## Proteome of human A673 Ewing sarcoma cells with IL1RAP knockdown in 2D and 3D culture

A673 is a human Ewing sarcoma cell line driven by the EWS-FLI1 fusion oncoprotein. IL1RAP, a transcriptional target of this fusion, is a cell-surface co-receptor that in these cells supports cystine uptake and glutathione synthesis, protecting against oxidative stress and ferroptosis. Cells carried either a control shRNA against GFP or one of two shRNAs against IL1RAP. They were grown as adherent monolayers (2D) or in 3D culture, a setting used to study resistance to detachment-induced cell death (anoikis).

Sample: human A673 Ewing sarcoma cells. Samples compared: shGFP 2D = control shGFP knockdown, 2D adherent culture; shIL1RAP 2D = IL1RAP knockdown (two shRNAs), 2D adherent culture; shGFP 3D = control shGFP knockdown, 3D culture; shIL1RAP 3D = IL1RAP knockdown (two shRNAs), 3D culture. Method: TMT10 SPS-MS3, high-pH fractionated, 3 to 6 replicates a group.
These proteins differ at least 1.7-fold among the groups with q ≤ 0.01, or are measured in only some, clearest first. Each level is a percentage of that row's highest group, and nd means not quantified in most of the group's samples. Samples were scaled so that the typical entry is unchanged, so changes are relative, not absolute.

GAP43: shGFP 2D = 40, shIL1RAP 2D = 100, shGFP 3D = 33, shIL1RAP 3D = 84; PRPF38B: shGFP 2D = 29, shIL1RAP 2D = 53, shGFP 3D = 100, shIL1RAP 3D = 95; ALMS1: shGFP 2D = 27, shIL1RAP 2D = 67, shGFP 3D = 100, shIL1RAP 3D = 97; HMOX1: shGFP 2D = 67, shIL1RAP 2D = 100, shGFP 3D = 35, shIL1RAP 3D = 41; GYG1: shGFP 2D = 33, shIL1RAP 2D = 55, shGFP 3D = 100, shIL1RAP 3D = 82; CCDC146: shGFP 2D = 53, shIL1RAP 2D = 43, shGFP 3D = 100, shIL1RAP 3D = 88; PDK1: shGFP 2D = 100, shIL1RAP 2D = 73, shGFP 3D = 39, shIL1RAP 3D = 43; UACA: shGFP 2D = 31, shIL1RAP 2D = 75, shGFP 3D = 89, shIL1RAP 3D = 100; CCNL2: shGFP 2D = 43, shIL1RAP 2D = 58, shGFP 3D = 93, shIL1RAP 3D = 100; RP9: shGFP 2D = 45, shIL1RAP 2D = 66, shGFP 3D = 100, shIL1RAP 3D = 98; SLC4A7: shGFP 2D = 58, shIL1RAP 2D = 49, shGFP 3D = 100, shIL1RAP 3D = 69; ZC3H18: shGFP 2D = 47, shIL1RAP 2D = 47, shGFP 3D = 100, shIL1RAP 3D = 88; BRD9: shGFP 2D = 100, shIL1RAP 2D = 95, shGFP 3D = 61, shIL1RAP 3D = 51; CD63: shGFP 2D = 47, shIL1RAP 2D = 51, shGFP 3D = 86, shIL1RAP 3D = 100; GSTM4: shGFP 2D = 100, shIL1RAP 2D = 62, shGFP 3D = 73, shIL1RAP 3D = 48.
THRAP3: shGFP 2D = 50, shIL1RAP 2D = 48, shGFP 3D = 100, shIL1RAP 3D = 89; GSTM1: shGFP 2D = 100, shIL1RAP 2D = 70, shGFP 3D = 63, shIL1RAP 3D = 52; SLC7A2: shGFP 2D = 46, shIL1RAP 2D = 59, shGFP 3D = 86, shIL1RAP 3D = 100; PNN: shGFP 2D = 47, shIL1RAP 2D = 52, shGFP 3D = 100, shIL1RAP 3D = 87; PRPF38A: shGFP 2D = 37, shIL1RAP 2D = 65, shGFP 3D = 99, shIL1RAP 3D = 100; ZRANB2: shGFP 2D = 45, shIL1RAP 2D = 63, shGFP 3D = 100, shIL1RAP 3D = 95; TJP2: shGFP 2D = 64, shIL1RAP 2D = 100, shGFP 3D = 44, shIL1RAP 3D = 48; NPW: shGFP 2D = 89, shIL1RAP 2D = 100, shGFP 3D = 61, shIL1RAP 3D = 50; CALD1: shGFP 2D = 54, shIL1RAP 2D = 100, shGFP 3D = 51, shIL1RAP 3D = 86; GSTO1: shGFP 2D = 100, shIL1RAP 2D = 79, shGFP 3D = 62, shIL1RAP 3D = 57; BRD2: shGFP 2D = 50, shIL1RAP 2D = 75, shGFP 3D = 95, shIL1RAP 3D = 100; FAM133B: shGFP 2D = 49, shIL1RAP 2D = 61, shGFP 3D = 93, shIL1RAP 3D = 100; EMP3: shGFP 2D = 60, shIL1RAP 2D = 55, shGFP 3D = 100, shIL1RAP 3D = 78; RABL6: shGFP 2D = 54, shIL1RAP 2D = 100, shGFP 3D = 50, shIL1RAP 3D = 87; CWC22: shGFP 2D = 48, shIL1RAP 2D = 65, shGFP 3D = 97, shIL1RAP 3D = 100.
RBBP6: shGFP 2D = 50, shIL1RAP 2D = 58, shGFP 3D = 100, shIL1RAP 3D = 94; TMSB15A: shGFP 2D = 44, shIL1RAP 2D = 71, shGFP 3D = 100, shIL1RAP 3D = 82; ULBP1: shGFP 2D = 56, shIL1RAP 2D = 51, shGFP 3D = 100, shIL1RAP 3D = 72; TP53I11: shGFP 2D = 69, shIL1RAP 2D = 46, shGFP 3D = 100, shIL1RAP 3D = 62; FN1: shGFP 2D = 48, shIL1RAP 2D = 100, shGFP 3D = 38, shIL1RAP 3D = 60; CAV2: shGFP 2D = 54, shIL1RAP 2D = 69, shGFP 3D = 78, shIL1RAP 3D = 100; MSMO1: shGFP 2D = 63, shIL1RAP 2D = 54, shGFP 3D = 100, shIL1RAP 3D = 70; ZCCHC10: shGFP 2D = 47, shIL1RAP 2D = 74, shGFP 3D = 85, shIL1RAP 3D = 100; TSPAN14: shGFP 2D = 60, shIL1RAP 2D = 54, shGFP 3D = 100, shIL1RAP 3D = 86; TSPAN3: shGFP 2D = 54, shIL1RAP 2D = 57, shGFP 3D = 88, shIL1RAP 3D = 100; GLRX: shGFP 2D = 50, shIL1RAP 2D = 75, shGFP 3D = 100, shIL1RAP 3D = 91; ARGLU1: shGFP 2D = 57, shIL1RAP 2D = 58, shGFP 3D = 100, shIL1RAP 3D = 91; BCLAF1: shGFP 2D = 50, shIL1RAP 2D = 62, shGFP 3D = 100, shIL1RAP 3D = 95; CCNL1: shGFP 2D = 51, shIL1RAP 2D = 59, shGFP 3D = 100, shIL1RAP 3D = 92; ZC3H13: shGFP 2D = 52, shIL1RAP 2D = 58, shGFP 3D = 100, shIL1RAP 3D = 97.
DDX46: shGFP 2D = 45, shIL1RAP 2D = 72, shGFP 3D = 100, shIL1RAP 3D = 96; ZCCHC17: shGFP 2D = 57, shIL1RAP 2D = 66, shGFP 3D = 93, shIL1RAP 3D = 100; NOLC1: shGFP 2D = 51, shIL1RAP 2D = 59, shGFP 3D = 98, shIL1RAP 3D = 100; CXADR: shGFP 2D = 59, shIL1RAP 2D = 54, shGFP 3D = 100, shIL1RAP 3D = 82; HDGFL2: shGFP 2D = 55, shIL1RAP 2D = 63, shGFP 3D = 100, shIL1RAP 3D = 89; RGS19: shGFP 2D = 54, shIL1RAP 2D = 55, shGFP 3D = 100, shIL1RAP 3D = 90; NKAP: shGFP 2D = 52, shIL1RAP 2D = 70, shGFP 3D = 100, shIL1RAP 3D = 100; RAB20: shGFP 2D = 100, shIL1RAP 2D = 66, shGFP 3D = 52, shIL1RAP 3D = 46; CADM2: shGFP 2D = 100, shIL1RAP 2D = 100, shGFP 3D = 56, shIL1RAP 3D = 64; RTN4RL2: shGFP 2D = 70, shIL1RAP 2D = 57, shGFP 3D = 100, shIL1RAP 3D = 75; CHD1: shGFP 2D = 53, shIL1RAP 2D = 62, shGFP 3D = 100, shIL1RAP 3D = 96; PNISR: shGFP 2D = 45, shIL1RAP 2D = 86, shGFP 3D = 93, shIL1RAP 3D = 100; PRP4K: shGFP 2D = 44, shIL1RAP 2D = 88, shGFP 3D = 98, shIL1RAP 3D = 100; UROD: shGFP 2D = 100, shIL1RAP 2D = 70, shGFP 3D = 67, shIL1RAP 3D = 57; SLC29A1: shGFP 2D = 58, shIL1RAP 2D = 65, shGFP 3D = 88, shIL1RAP 3D = 100.
PTP4A1: shGFP 2D = 98, shIL1RAP 2D = 100, shGFP 3D = 57, shIL1RAP 3D = 76; SRRM2: shGFP 2D = 46, shIL1RAP 2D = 88, shGFP 3D = 94, shIL1RAP 3D = 100; SLC38A2: shGFP 2D = 60, shIL1RAP 2D = 56, shGFP 3D = 93, shIL1RAP 3D = 100; F2R: shGFP 2D = 53, shIL1RAP 2D = 66, shGFP 3D = 77, shIL1RAP 3D = 100; IL1RAP: shGFP 2D = 69, shIL1RAP 2D = 55, shGFP 3D = 100, shIL1RAP 3D = 71; RBMX2: shGFP 2D = 58, shIL1RAP 2D = 65, shGFP 3D = 100, shIL1RAP 3D = 99; RSRC2: shGFP 2D = 45, shIL1RAP 2D = 79, shGFP 3D = 100, shIL1RAP 3D = 86; BRD3: shGFP 2D = 54, shIL1RAP 2D = 83, shGFP 3D = 100, shIL1RAP 3D = 98; ARHGAP23: shGFP 2D = 53, shIL1RAP 2D = 56, shGFP 3D = 90, shIL1RAP 3D = 100; GPATCH8: shGFP 2D = 49, shIL1RAP 2D = 79, shGFP 3D = 99, shIL1RAP 3D = 100; SRSF5: shGFP 2D = 54, shIL1RAP 2D = 68, shGFP 3D = 100, shIL1RAP 3D = 91; SON: shGFP 2D = 47, shIL1RAP 2D = 87, shGFP 3D = 100, shIL1RAP 3D = 100; SRSF2: shGFP 2D = 56, shIL1RAP 2D = 64, shGFP 3D = 100, shIL1RAP 3D = 95; CCDC82: shGFP 2D = 45, shIL1RAP 2D = 98, shGFP 3D = 77, shIL1RAP 3D = 100; SREK1: shGFP 2D = 46, shIL1RAP 2D = 85, shGFP 3D = 96, shIL1RAP 3D = 100.
SRRM1: shGFP 2D = 46, shIL1RAP 2D = 89, shGFP 3D = 99, shIL1RAP 3D = 100; ANKRD50: shGFP 2D = 52, shIL1RAP 2D = 76, shGFP 3D = 100, shIL1RAP 3D = 94; SRSF4: shGFP 2D = 46, shIL1RAP 2D = 91, shGFP 3D = 99, shIL1RAP 3D = 100; RNPS1: shGFP 2D = 48, shIL1RAP 2D = 77, shGFP 3D = 100, shIL1RAP 3D = 99; CLASRP: shGFP 2D = 48, shIL1RAP 2D = 75, shGFP 3D = 100, shIL1RAP 3D = 95; CPEB3: shGFP 2D = 95, shIL1RAP 2D = 100, shGFP 3D = 57, shIL1RAP 3D = 82; PCNX4: shGFP 2D = 41, shIL1RAP 2D = 92, shGFP 3D = 72, shIL1RAP 3D = 100; RTN4: shGFP 2D = 72, shIL1RAP 2D = 49, shGFP 3D = 100, shIL1RAP 3D = 64; RSRC1: shGFP 2D = 49, shIL1RAP 2D = 76, shGFP 3D = 100, shIL1RAP 3D = 95; TSPAN8: shGFP 2D = 42, shIL1RAP 2D = 85, shGFP 3D = 51, shIL1RAP 3D = 100; GRN: shGFP 2D = 55, shIL1RAP 2D = 82, shGFP 3D = 100, shIL1RAP 3D = 85; ATP5PF: shGFP 2D = 57, shIL1RAP 2D = 79, shGFP 3D = 100, shIL1RAP 3D = 82; TMEM39A: shGFP 2D = 53, shIL1RAP 2D = 66, shGFP 3D = 100, shIL1RAP 3D = 93; NKTR: shGFP 2D = 46, shIL1RAP 2D = 93, shGFP 3D = 93, shIL1RAP 3D = 100; TUBAL3: shGFP 2D = 56, shIL1RAP 2D = 86, shGFP 3D = 100, shIL1RAP 3D = 100.
FZD8: shGFP 2D = 57, shIL1RAP 2D = 61, shGFP 3D = 70, shIL1RAP 3D = 100; CHCHD5: shGFP 2D = 51, shIL1RAP 2D = 89, shGFP 3D = 99, shIL1RAP 3D = 100; MFSD5: shGFP 2D = 57, shIL1RAP 2D = 80, shGFP 3D = 64, shIL1RAP 3D = 100; PPIG: shGFP 2D = 49, shIL1RAP 2D = 91, shGFP 3D = 97, shIL1RAP 3D = 100; DNAH6: shGFP 2D = 63, shIL1RAP 2D = 58, shGFP 3D = 100, shIL1RAP 3D = 89; RAB3B: shGFP 2D = 50, shIL1RAP 2D = 72, shGFP 3D = 81, shIL1RAP 3D = 100; YAP1: shGFP 2D = 58, shIL1RAP 2D = 82, shGFP 3D = 82, shIL1RAP 3D = 100; MTUS1: shGFP 2D = 53, shIL1RAP 2D = 85, shGFP 3D = 94, shIL1RAP 3D = 100; GJA1: shGFP 2D = 57, shIL1RAP 2D = 77, shGFP 3D = 68, shIL1RAP 3D = 100; EMD: shGFP 2D = 72, shIL1RAP 2D = 57, shGFP 3D = 100, shIL1RAP 3D = 73; SRSF11: shGFP 2D = 50, shIL1RAP 2D = 84, shGFP 3D = 100, shIL1RAP 3D = 95; WDR81: shGFP 2D = 52, shIL1RAP 2D = 89, shGFP 3D = 97, shIL1RAP 3D = 100; LUC7L3: shGFP 2D = 57, shIL1RAP 2D = 68, shGFP 3D = 100, shIL1RAP 3D = 100; TNRC18: shGFP 2D = 50, shIL1RAP 2D = 80, shGFP 3D = 100, shIL1RAP 3D = 88; TMSB10: shGFP 2D = 56, shIL1RAP 2D = 77, shGFP 3D = 100, shIL1RAP 3D = 85.
NUDT12: shGFP 2D = 55, shIL1RAP 2D = 91, shGFP 3D = 100, shIL1RAP 3D = 98; CHCHD4: shGFP 2D = 57, shIL1RAP 2D = 89, shGFP 3D = 96, shIL1RAP 3D = 100; TPRG1L: shGFP 2D = 55, shIL1RAP 2D = 86, shGFP 3D = 84, shIL1RAP 3D = 100; SURF2: shGFP 2D = 51, shIL1RAP 2D = 99, shGFP 3D = 92, shIL1RAP 3D = 100; TUBB4A: shGFP 2D = 100, shIL1RAP 2D = 64, shGFP 3D = 72, shIL1RAP 3D = 54; NRSN2: shGFP 2D = 70, shIL1RAP 2D = 56, shGFP 3D = 100, shIL1RAP 3D = 92; ZGPAT: shGFP 2D = 58, shIL1RAP 2D = 68, shGFP 3D = 91, shIL1RAP 3D = 100; TUBB3: shGFP 2D = 100, shIL1RAP 2D = 65, shGFP 3D = 72, shIL1RAP 3D = 55; CELSR3: shGFP 2D = 57, shIL1RAP 2D = 76, shGFP 3D = 100, shIL1RAP 3D = 96; SRSF6: shGFP 2D = 51, shIL1RAP 2D = 92, shGFP 3D = 100, shIL1RAP 3D = 100; AKR1B10: shGFP 2D = 100, shIL1RAP 2D = 53, shGFP 3D = 63, shIL1RAP 3D = 57; HERPUD1: shGFP 2D = 56, shIL1RAP 2D = 75, shGFP 3D = 100, shIL1RAP 3D = 97; TRA2A: shGFP 2D = 56, shIL1RAP 2D = 73, shGFP 3D = 98, shIL1RAP 3D = 100; PHF14: shGFP 2D = 57, shIL1RAP 2D = 100, shGFP 3D = 58, shIL1RAP 3D = 69.

Many RNA-processing and splicing proteins, including PRPF38A, PRPF38B, PNN, THRAP3, BCLAF1 and CWC22, peak in the 3D groups, while PDK1 is highest in adherent control cells. The glutathione S-transferases GSTM1, GSTM4 and GSTO1 are highest in control 2D cells and lower after IL1RAP knockdown in both culture formats, consistent with the receptor's role in glutathione-based redox defence. The stress-inducible heme oxygenase HMOX1 is highest in knockdown cells grown in 2D, and GAP43 is highest with IL1RAP knockdown in both formats.